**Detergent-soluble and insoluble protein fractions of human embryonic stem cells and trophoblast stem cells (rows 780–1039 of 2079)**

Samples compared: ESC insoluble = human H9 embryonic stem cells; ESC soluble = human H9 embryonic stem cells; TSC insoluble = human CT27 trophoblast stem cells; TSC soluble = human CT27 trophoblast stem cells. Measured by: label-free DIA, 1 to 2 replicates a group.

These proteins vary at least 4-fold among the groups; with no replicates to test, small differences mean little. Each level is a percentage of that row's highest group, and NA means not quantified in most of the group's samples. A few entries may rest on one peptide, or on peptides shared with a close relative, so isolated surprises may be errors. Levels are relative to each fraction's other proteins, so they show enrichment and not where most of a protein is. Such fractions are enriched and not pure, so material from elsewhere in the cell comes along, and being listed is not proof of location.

| gene name | description | ESC insoluble | ESC soluble | TSC insoluble | TSC soluble |
| --- | --- | --- | --- | --- | --- |
| CRYZ | Quinone oxidoreductase | 10 | 20 | 39 | 100 |
| VGLL1 | Transcription cofactor vestigial-like protein 1 | NA | NA | 100 | 21 |
| HDGFL3 | Hepatoma-derived growth factor-related protein 3 | 100 | NA | 10 | NA |
| GNAI3 | Guanine nucleotide-binding protein G(i) subunit alpha-3 | 24 | 52 | 43 | 100 |
| CPOX | Oxygen-dependent coproporphyrinogen-III oxidase, mitochondrial | 14 | 33 | 27 | 100 |
| SMNDC1 | Survival of motor neuron-related-splicing factor 30 | 90 | 18 | 100 | 15 |
| SLC25A24 | Mitochondrial adenyl nucleotide antiporter SLC25A24 | 5 | 25 | 34 | 100 |
| PSMA2 | Proteasome subunit alpha type-2 | 10 | 100 | 7 | 46 |
| PAFAH1B2 | Platelet-activating factor acetylhydrolase IB subunit alpha2 | 68 | 100 | 9 | 17 |
| SRP72 | Signal recognition particle subunit SRP72 | 20 | 100 | 18 | 46 |
| CECR2 | Chromatin remodeling regulator CECR2 | 100 | 8 | 13 | NA |
| RRP36 | Ribosomal RNA processing protein 36 homolog | 70 | 15 | 100 | 7 |
| MISP | Mitotic interactor and substrate of PLK1 | 1 | NA | 100 | 6 |
| CSRP2 | Cysteine and glycine-rich protein 2 | 100 | 57 | 19 | 12 |
| DDT | D-dopachrome decarboxylase | 16 | 100 | NA | 16 |
| NDUFA7 | NADH dehydrogenase [ubiquinone] 1 alpha subcomplex subunit 7 | 14 | 14 | 100 | 20 |
| CENPB | Major centromere autoantigen B | 14 | NA | 100 | 2 |
| FADS2 | Acyl-CoA 6-desaturase | 15 | 93 | 10 | 100 |
| COPZ1 | Coatomer subunit zeta-1 | 15 | 45 | 21 | 100 |
| SPINT1 | Kunitz-type protease inhibitor 1 | 11 | 30 | 40 | 100 |
| MRPL37 | Large ribosomal subunit protein mL37 | 15 | 31 | 13 | 100 |
| SLC5A6 | Sodium-dependent multivitamin transporter | 5 | 32 | 12 | 100 |
| SNAP23 | Synaptosomal-associated protein 23 | 21 | 26 | 31 | 100 |
| CUTA | Protein CutA | 17 | 100 | NA | 57 |
| NOL10 | Nucleolar protein 10 | 70 | 21 | 100 | 38 |
| CYP2S1 | Cytochrome P450 2S1 | 50 | 100 | 13 | 62 |
| TIMM8B | Mitochondrial import inner membrane translocase subunit Tim8 B | 17 | 84 | 16 | 100 |
| SCRIB | Protein scribble homolog | 27 | 23 | 44 | 100 |
| PSMA4 | Proteasome subunit alpha type-4 | 7 | 100 | 2 | 40 |
| PDHA1 | Pyruvate dehydrogenase E1 component subunit alpha, somatic form, mitochondrial | 27 | 98 | 13 | 100 |
| PPIL1 | Peptidyl-prolyl cis-trans isomerase-like 1 | 100 | 45 | 87 | 22 |
| FIP1L1 | Pre-mRNA 3'-end-processing factor FIP1 | 100 | 25 | 99 | 66 |
| CTDSPL2 | CTD small phosphatase-like protein 2 | 100 | 4 | 95 | 8 |
| PLOD1 | Procollagen-lysine,2-oxoglutarate 5-dioxygenase 1 | 23 | 35 | 100 | 83 |
| CAST | Calpastatin | 1 | 5 | 30 | 100 |
| SDHA | Succinate dehydrogenase [ubiquinone] flavoprotein subunit, mitochondrial | 24 | 39 | 30 | 100 |
| APMAP | Adipocyte plasma membrane-associated protein | 15 | 64 | 13 | 100 |
| ASNS | Asparagine synthetase [glutamine-hydrolyzing] | 100 | 65 | 22 | 37 |
| MMP14 | Matrix metalloproteinase-14 | 8 | 19 | 39 | 100 |
| HMG20A | High mobility group protein 20A | 76 | NA | 100 | 3 |
| TIMM9 | Mitochondrial import inner membrane translocase subunit Tim9 | NA | 22 | NA | 100 |
| HACD3 | Very-long-chain (3R)-3-hydroxyacyl-CoA dehydratase 3 | 9 | 46 | 6 | 100 |
| PPA1 | Inorganic pyrophosphatase | 36 | 100 | 16 | 69 |
| HIBADH | 3-hydroxyisobutyrate dehydrogenase, mitochondrial | 8 | 23 | 33 | 100 |
| ATL2 | Atlastin-2 | 21 | 33 | 20 | 100 |
| ILVBL | 2-hydroxyacyl-CoA lyase 2 | 31 | 39 | 24 | 100 |
| MEX3A | RNA-binding protein MEX3A | 100 | 18 | 6 | NA |
| ATP1B1 | Sodium/potassium-transporting ATPase subunit beta-1 | 16 | 48 | 22 | 100 |
| ERO1A | ERO1-like protein alpha | 6 | 29 | 22 | 100 |
| SCP2 | Sterol carrier protein 2 | 11 | 39 | 12 | 100 |
| JUN | Transcription factor Jun | 45 | 4 | 100 | 12 |
| PTBP3 | Polypyrimidine tract-binding protein 3 | 48 | 8 | 100 | 17 |
| ATP6V1G1 | V-type proton ATPase subunit G 1 | 13 | 46 | 100 | 66 |
| UBE2O | (E3-independent) E2 ubiquitin-conjugating enzyme | 20 | 100 | NA | 14 |
| XPO1 | Exportin-1 | 32 | 100 | 4 | 89 |
| HSPB8 | Heat shock protein beta-8 | 19 | 3 | 100 | 16 |
| MAN2A1 | Alpha-mannosidase 2 | 8 | 35 | 21 | 100 |
| TRIM71 | E3 ubiquitin-protein ligase TRIM71 | 100 | 66 | 16 | 6 |
| GPATCH4 | G patch domain-containing protein 4 | 98 | 17 | 100 | 27 |
| RAB35 | Ras-related protein Rab-35 | 2 | 27 | 10 | 100 |
| NFU1 | NFU1 iron-sulfur cluster scaffold homolog, mitochondrial | 14 | 22 | 39 | 100 |
| BRAF | Serine/threonine-protein kinase B-raf | 97 | 3 | 100 | NA |
| TMCO1 | Calcium load-activated calcium channel | 12 | 53 | 27 | 100 |
| PPP1R12A | Protein phosphatase 1 regulatory subunit 12A | 100 | 22 | 74 | 48 |
| TENM3 | Teneurin-3 | NA | 3 | 65 | 100 |
| HIP1 | Huntingtin-interacting protein 1 | 29 | 13 | 100 | 9 |
| PSMD2 | 26S proteasome non-ATPase regulatory subunit 2 | 71 | 88 | 18 | 100 |
| CTCF | Transcriptional repressor CTCF | 74 | 16 | 100 | 10 |
| CIRBP | Cold-inducible RNA-binding protein | 100 | 33 | 59 | 24 |
| TXNDC17 | Thioredoxin domain-containing protein 17 | 20 | 100 | 2 | 25 |
| SMC3 | Structural maintenance of chromosomes protein 3 | 100 | 33 | 80 | 22 |
| SUN1 | SUN domain-containing protein 1 | 37 | 2 | 100 | 6 |
| ZC3H11A | Zinc finger CCCH domain-containing protein 11A | 85 | 25 | 100 | 49 |
| TMUB1 | Transmembrane and ubiquitin-like domain-containing protein 1 | 20 | 15 | 100 | 61 |
| HMGN1 | Non-histone chromosomal protein HMG-14 | 100 | 13 | 59 | 20 |
| IARS2 | Isoleucine--tRNA ligase, mitochondrial | 19 | 24 | 27 | 100 |
| SLC12A2 | Solute carrier family 12 member 2 | 5 | 9 | 39 | 100 |
| ARL8A | ADP-ribosylation factor-like protein 8A | 9 | 42 | 3 | 100 |
| PLEKHG3 | Pleckstrin homology domain-containing family G member 3 | 46 | 12 | 100 | 21 |
| USP14 | Ubiquitin carboxyl-terminal hydrolase 14 | 45 | 100 | 18 | 44 |
| TMEM97 | Sigma intracellular receptor 2 | 2 | 100 | NA | 43 |
| GART | Trifunctional purine biosynthetic protein adenosine-3 | 70 | 100 | 11 | 28 |
| PUM3 | Pumilio homolog 3 | 100 | 25 | 96 | 16 |
| SUCLG1 | Succinate--CoA ligase [ADP/GDP-forming] subunit alpha, mitochondrial | 17 | 31 | 22 | 100 |
| MPHOSPH8 | M-phase phosphoprotein 8 | 70 | 4 | 100 | 12 |
| PFAS | Phosphoribosylformylglycinamidine synthase | 51 | 100 | 11 | 23 |
| CAND1 | Cullin-associated NEDD8-dissociated protein 1 | 17 | 100 | 8 | 29 |
| NUCB2 | Nucleobindin-2 | 5 | 21 | 18 | 100 |
| RRP8 | Ribosomal RNA-processing protein 8 | 62 | 9 | 100 | 23 |
| PSME3 | Proteasome activator complex subunit 3 | 31 | 100 | 20 | 66 |
| SCAMP3 | Secretory carrier-associated membrane protein 3 | 11 | 32 | 19 | 100 |
| STK26 | Serine/threonine-protein kinase 26 | 100 | 88 | 23 | 33 |
| PTPN11 | Tyrosine-protein phosphatase non-receptor type 11 | 28 | 100 | 1 | 7 |
| SELENOF | Selenoprotein F | NA | 46 | 12 | 100 |
| EPN2 | Epsin-2 | 6 | 5 | 100 | 10 |
| DDB1 | DNA damage-binding protein 1 | 90 | 27 | 100 | 23 |
| MTA1 | Metastasis-associated protein MTA1 | 100 | 26 | 20 | 31 |
| MRPS6 | Small ribosomal subunit protein bS6m | 34 | 28 | 19 | 100 |
| ABRACL | Costars family protein ABRACL | 16 | 100 | NA | 12 |
| APRT | Adenine phosphoribosyltransferase | 89 | 100 | 9 | 25 |
| BRD3 | Bromodomain-containing protein 3 | 100 | 12 | 64 | 34 |
| FCF1 | rRNA-processing protein FCF1 homolog | 94 | 27 | 100 | 11 |
| CHERP | Calcium homeostasis endoplasmic reticulum protein | 96 | 24 | 100 | 37 |
| EFHD2 | EF-hand domain-containing protein D2 | 73 | 9 | 100 | 59 |
| MEAK7 | MTOR-associated protein MEAK7 | 14 | 11 | 100 | 54 |
| PSMD1 | 26S proteasome non-ATPase regulatory subunit 1 | 47 | 100 | 15 | 75 |
| TOLLIP | Toll-interacting protein | 25 | 19 | 100 | 35 |
| NECTIN2 | Nectin-2 | 10 | 29 | 27 | 100 |
| IARS1 | Isoleucine--tRNA ligase, cytoplasmic | 34 | 100 | 15 | 62 |
| AIMP2 | Aminoacyl tRNA synthase complex-interacting multifunctional protein 2 | 72 | 82 | 23 | 100 |
| TACC1 | Transforming acidic coiled-coil-containing protein 1 | NA | 4 | 25 | 100 |
| TFAP2C | Transcription factor AP-2 gamma | NA | NA | 100 | 12 |
| ESF1 | ESF1 homolog | 80 | 20 | 100 | 29 |
| CTSH | Pro-cathepsin H | 1 | 6 | 28 | 100 |
| DPM3 | Dolichol-phosphate mannosyltransferase subunit 3 | 7 | 42 | 6 | 100 |
| VRK1 | Serine/threonine-protein kinase VRK1 | 77 | 15 | 100 | 19 |
| SNRNP40 | U5 small nuclear ribonucleoprotein 40 kDa protein | 90 | 17 | 100 | 13 |
| NVL | Nuclear valosin-containing protein-like | 94 | 7 | 100 | 9 |
| GORASP2 | Golgi reassembly-stacking protein 2 | NA | 29 | 22 | 100 |
| ATP6V1E1 | V-type proton ATPase subunit E 1 | 14 | 46 | 96 | 100 |
| ANP32E | Acidic leucine-rich nuclear phosphoprotein 32 family member E | 80 | 100 | 14 | 32 |
| FN1 | Fibronectin | 34 | 1 | 100 | 13 |
| ACOT7 | Cytosolic acyl coenzyme A thioester hydrolase | 34 | 100 | 10 | 40 |
| SMARCD1 | SWI/SNF-related matrix-associated actin-dependent regulator of chromatin subfamily D member 1 | 100 | 39 | 87 | 17 |
| ITGA5 | Integrin alpha-5 | NA | 9 | 10 | 100 |
| EHMT1 | Histone-lysine N-methyltransferase EHMT1 | 100 | 13 | 51 | 15 |
| CRNKL1 | Crooked neck-like protein 1 | 64 | 21 | 100 | 17 |
| PSMA3 | Proteasome subunit alpha type-3 | 5 | 100 | 2 | 28 |
| SS18 | Protein SSXT | 87 | 20 | 100 | 27 |
| MCCC2 | Methylcrotonoyl-CoA carboxylase beta chain, mitochondrial | 34 | 43 | 21 | 100 |
| GNA11 | Guanine nucleotide-binding protein subunit alpha-11 | 7 | 13 | 10 | 100 |
| RSF1 | Remodeling and spacing factor 1 | 100 | NA | 55 | 6 |
| RREB1 | Ras-responsive element-binding protein 1 | 67 | 11 | 100 | 22 |
| S100A13 | Protein S100-A13 | 26 | 15 | 100 | 70 |
| ACP1 | Low molecular weight phosphotyrosine protein phosphatase | 71 | 100 | 21 | 41 |
| ADNP | Activity-dependent neuroprotector homeobox protein | 100 | 15 | 40 | 15 |
| TBL3 | Transducin beta-like protein 3 | 87 | 16 | 100 | 13 |
| FKBP4 | Peptidyl-prolyl cis-trans isomerase FKBP4 | 31 | 100 | 9 | 39 |
| TMED5 | Transmembrane emp24 domain-containing protein 5 | NA | 10 | NA | 100 |
| DDX6 | Probable ATP-dependent RNA helicase DDX6 | 37 | 100 | 15 | 44 |
| SYNE2 | Nesprin-2 | 34 | 15 | 100 | 86 |
| SUCLA2 | Succinate--CoA ligase [ADP-forming] subunit beta, mitochondrial | 17 | 48 | 21 | 100 |
| JCAD | Junctional cadherin 5-associated protein | 2 | NA | 100 | 14 |
| DYNC1H1 | Cytoplasmic dynein 1 heavy chain 1 | 66 | 100 | 21 | 82 |
| PSMD12 | 26S proteasome non-ATPase regulatory subunit 12 | 39 | 100 | 18 | 97 |
| ADSS2 | Adenylosuccinate synthetase isozyme 2 | 39 | 100 | 12 | 35 |
| MLEC | Malectin | 20 | 66 | 19 | 100 |
| AGPS | Alkyldihydroxyacetonephosphate synthase, peroxisomal | 20 | 47 | 21 | 100 |
| BCKDK | Branched-chain alpha-ketoacid dehydrogenase kinase | 53 | 16 | 100 | 16 |
| HSP90AB4P | Putative heat shock protein HSP 90-beta 4 | 15 | 100 | NA | 14 |
| ALDH7A1 | Alpha-aminoadipic semialdehyde dehydrogenase | 76 | 100 | 18 | 63 |
| SMARCA1 | SWI/SNF-related matrix-associated actin-dependent regulator of chromatin subfamily A member 1 | 100 | 14 | 54 | 5 |
| MRPS7 | Small ribosomal subunit protein uS7m | 17 | 50 | 28 | 100 |
| GATD3 | Glutamine amidotransferase-like class 1 domain-containing protein 3, mitochondrial | 55 | 97 | 21 | 100 |
| PYCR1 | Pyrroline-5-carboxylate reductase 1, mitochondrial | 38 | 43 | 21 | 100 |
| LMAN1 | Protein ERGIC-53 | 16 | 55 | 23 | 100 |
| EIF3I | Eukaryotic translation initiation factor 3 subunit I | 34 | 100 | 14 | 80 |
| PITRM1 | Presequence protease, mitochondrial | 15 | 13 | 52 | 100 |
| NFYB | Nuclear transcription factor Y subunit beta | 100 | 16 | 87 | 19 |
| STT3A | Dolichyl-diphosphooligosaccharide--protein glycosyltransferase subunit STT3A | 1 | 69 | NA | 100 |
| RPRD1A | Regulation of nuclear pre-mRNA domain-containing protein 1A | 100 | 26 | 15 | 12 |
| MBOAT7 | Membrane-bound acylglycerophosphatidylinositol O-acyltransferase MBOAT7 | 18 | 27 | 43 | 100 |
| PHIP | PH-interacting protein | 100 | NA | 66 | 6 |
| NKRF | NF-kappa-B-repressing factor | 28 | 17 | 100 | 33 |
| ZNF532 | Zinc finger protein 532 | 100 | 6 | 10 | NA |
| BCCIP | BRCA2 and CDKN1A-interacting protein | 14 | 100 | NA | 70 |
| SKP1 | S-phase kinase-associated protein 1 | 32 | 100 | 21 | 63 |
| EIF3G | Eukaryotic translation initiation factor 3 subunit G | 22 | 100 | 15 | 98 |
| ATP2B4 | Plasma membrane calcium-transporting ATPase 4 | 8 | 17 | 21 | 100 |
| CCDC137 | Coiled-coil domain-containing protein 137 | 100 | 17 | 74 | 19 |
| PLD3 | 5'-3' exonuclease PLD3 | 22 | 100 | 18 | 92 |
| PCBP3 | Poly(rC)-binding protein 3 | 58 | 100 | 18 | 14 |
| ENDOD1 | Endonuclease domain-containing 1 protein | 3 | 2 | 100 | 90 |
| MYCBP | c-Myc-binding protein | 6 | 50 | 11 | 100 |
| RAB11FIP1 | Rab11 family-interacting protein 1 | 6 | 17 | 24 | 100 |
| HLA-A | HLA class I histocompatibility antigen, A alpha chain | 41 | 93 | 16 | 100 |
| PSMC1 | 26S proteasome regulatory subunit 4 | 45 | 100 | 19 | 85 |
| KIF2C | Kinesin-like protein KIF2C | 89 | 100 | 32 | 7 |
| PYCR2 | Pyrroline-5-carboxylate reductase 2 | 53 | 100 | 21 | 62 |
| ARL6IP6 | ADP-ribosylation factor-like protein 6-interacting protein 6 | 50 | 9 | 100 | 20 |
| PIAS4 | E3 SUMO-protein ligase PIAS4 | 100 | 23 | 43 | 25 |
| ZNF638 | Zinc finger protein 638 | 100 | 23 | 82 | 39 |
| PNPT1 | Polyribonucleotide nucleotidyltransferase 1, mitochondrial | 18 | 46 | 28 | 100 |
| RPL38 | Large ribosomal subunit protein eL38 | 100 | 73 | 56 | 23 |
| TM9SF3 | Transmembrane 9 superfamily member 3 | 17 | 68 | 14 | 100 |
| FBN2 | Fibrillin-2 | 2 | NA | 78 | 100 |
| MAVS | Mitochondrial antiviral-signaling protein | 6 | 29 | 34 | 100 |
| NDUFA9 | NADH dehydrogenase [ubiquinone] 1 alpha subcomplex subunit 9, mitochondrial | 19 | 28 | 100 | 96 |
| RAI14 | Ankycorbin | 47 | 10 | 100 | 15 |
| PDF | Peptide deformylase, mitochondrial | 49 | 7 | 100 | 22 |
| NUMB | Protein numb homolog | 37 | 14 | 100 | 33 |
| ACAT2 | Acetyl-CoA acetyltransferase, cytosolic | 26 | 100 | 14 | 44 |
| BAZ2A | Bromodomain adjacent to zinc finger domain protein 2A | 100 | 5 | 97 | 9 |
| UBQLN1 | Ubiquilin-1 | 26 | 72 | 15 | 100 |
| SHPRH | E3 ubiquitin-protein ligase SHPRH | 16 | 31 | 19 | 100 |
| PPP1R13L | RelA-associated inhibitor | 30 | 9 | 100 | 16 |
| NPEPPS | Puromycin-sensitive aminopeptidase | 16 | 76 | 20 | 100 |
| FDX1 | Adrenodoxin, mitochondrial | NA | 10 | NA | 100 |
| CHAF1B | Chromatin assembly factor 1 subunit B | 100 | 11 | 27 | 6 |
| ADAM10 | Disintegrin and metalloproteinase domain-containing protein 10 | 10 | 27 | 28 | 100 |
| NDUFV1 | NADH dehydrogenase [ubiquinone] flavoprotein 1, mitochondrial | 23 | 44 | 100 | 74 |
| PSMB6 | Proteasome subunit beta type-6 | 15 | 100 | 10 | 74 |
| LPCAT1 | Lysophosphatidylcholine acyltransferase 1 | 17 | 100 | 5 | 49 |
| CAT | Catalase | NA | 1 | 20 | 100 |
| TFB1M | Dimethyladenosine transferase 1, mitochondrial | 14 | 21 | 100 | 46 |
| CEPT1 | Choline/ethanolaminephosphotransferase 1 | 14 | 19 | 30 | 100 |
| TPD52L2 | Tumor protein D54 | 15 | 73 | 29 | 100 |
| NLN | Neurolysin, mitochondrial | 14 | 100 | NA | 42 |
| MYDGF | Myeloid-derived growth factor | NA | 23 | NA | 100 |
| DNAJC9 | DnaJ homolog subfamily C member 9 | 100 | 19 | 90 | 19 |
| FGFBP3 | Fibroblast growth factor-binding protein 3 | 100 | 14 | NA | NA |
| CDC40 | Pre-mRNA-processing factor 17 | 58 | 8 | 100 | 4 |
| MRPS18B | Small ribosomal subunit protein mS40 | 20 | 39 | 15 | 100 |
| RRAS2 | Ras-related protein R-Ras2 | 23 | 97 | 19 | 100 |
| MAZ | Myc-associated zinc finger protein | 100 | 25 | 25 | 5 |
| SLC29A1 | Equilibrative nucleoside transporter 1 | 4 | 100 | NA | 38 |
| CLUH | Clustered mitochondria protein homolog | 30 | 100 | 13 | 52 |
| ETF1 | Eukaryotic peptide chain release factor subunit 1 | 36 | 100 | 23 | 35 |
| UBE2V1 | Ubiquitin-conjugating enzyme E2 variant 1 | 12 | 100 | NA | 27 |
| DAG1 | Dystroglycan 1 | 6 | 35 | 19 | 100 |
| GLRX3 | Glutaredoxin-3 | 31 | 100 | 11 | 85 |
| RAB3D | Ras-related protein Rab-3D | NA | 41 | 24 | 100 |
| NDUFS6 | NADH dehydrogenase [ubiquinone] iron-sulfur protein 6, mitochondrial | 10 | 29 | 100 | 54 |
| TMED7 | Transmembrane emp24 domain-containing protein 7 | 5 | 53 | 10 | 100 |
| ISY1 | Pre-mRNA-splicing factor ISY1 homolog | 50 | 6 | 100 | 14 |
| HSPG2 | Basement membrane-specific heparan sulfate proteoglycan core protein | 54 | 11 | 100 | 20 |
| TRA2A | Transformer-2 protein homolog alpha | 91 | 17 | 100 | 24 |
| RPN2 | Dolichyl-diphosphooligosaccharide--protein glycosyltransferase subunit 2 | 5 | 80 | 4 | 100 |
| ECHDC1 | Ethylmalonyl-CoA decarboxylase | 9 | 43 | 14 | 100 |
| YWHAB | 14-3-3 protein beta/alpha | 9 | 100 | 13 | 95 |
| PSMA6 | Proteasome subunit alpha type-6 | 20 | 100 | 20 | 56 |
| FRG1 | Protein FRG1 | 70 | 16 | 100 | 22 |
| PLRG1 | Pleiotropic regulator 1 | 50 | 21 | 100 | 9 |
| MRPL43 | Large ribosomal subunit protein mL43 | 25 | 41 | 19 | 100 |
| GNB2 | Guanine nucleotide-binding protein G(I)/G(S)/G(T) subunit beta-2 | 24 | 47 | 38 | 100 |
| RPF1 | Ribosome production factor 1 | 86 | 6 | 100 | NA |
| WIZ | Protein Wiz | 100 | 7 | 46 | 15 |
| SAE1 | SUMO-activating enzyme subunit 1 | 15 | 100 | NA | 28 |
| TMEM43 | Transmembrane protein 43 | 9 | 41 | 76 | 100 |
| DNAJC11 | DnaJ homolog subfamily C member 11 | 53 | 23 | 100 | 23 |
| RBMS1 | RNA-binding motif, single-stranded-interacting protein 1 | 61 | 13 | 100 | 24 |
| NKAP | NF-kappa-B-activating protein | 52 | 6 | 100 | 11 |
| AKAP8 | A-kinase anchor protein 8 | 40 | 10 | 100 | 27 |
| UTP6 | U3 small nucleolar RNA-associated protein 6 homolog | 90 | 20 | 100 | 28 |
| TXNL1 | Thioredoxin-like protein 1 | 63 | 100 | 15 | 79 |
| MYEF2 | Myelin expression factor 2 | 100 | 49 | 13 | 15 |
| PNP | Purine nucleoside phosphorylase | 3 | 100 | 1 | 39 |
| SLC39A14 | Metal cation symporter ZIP14 | NA | 42 | 8 | 100 |
| SHROOM2 | Protein Shroom2 | 33 | 5 | 100 | 38 |
| DDRGK1 | DDRGK domain-containing protein 1 | 15 | 32 | 28 | 100 |
| AKR1B1 | Aldo-keto reductase family 1 member B1 | 21 | 100 | 29 | 63 |
| CD63 | CD63 antigen | 5 | 97 | NA | 100 |
| COPS6 | COP9 signalosome complex subunit 6 | 6 | 53 | NA | 100 |
| PALM3 | Paralemmin-3 | 6 | 7 | 25 | 100 |
| SDC4 | Syndecan-4 | 35 | 15 | 100 | 59 |
| EPN1 | Epsin-1 | 20 | 35 | 100 | 21 |
| UTP18 | U3 small nucleolar RNA-associated protein 18 homolog | 94 | 20 | 100 | 20 |
| ZNF462 | Zinc finger protein 462 | 100 | 17 | 13 | NA |
| PDE12 | 2',5'-phosphodiesterase 12 | 34 | 23 | 60 | 100 |
| SIPA1 | Signal-induced proliferation-associated protein 1 | 22 | 27 | 100 | 13 |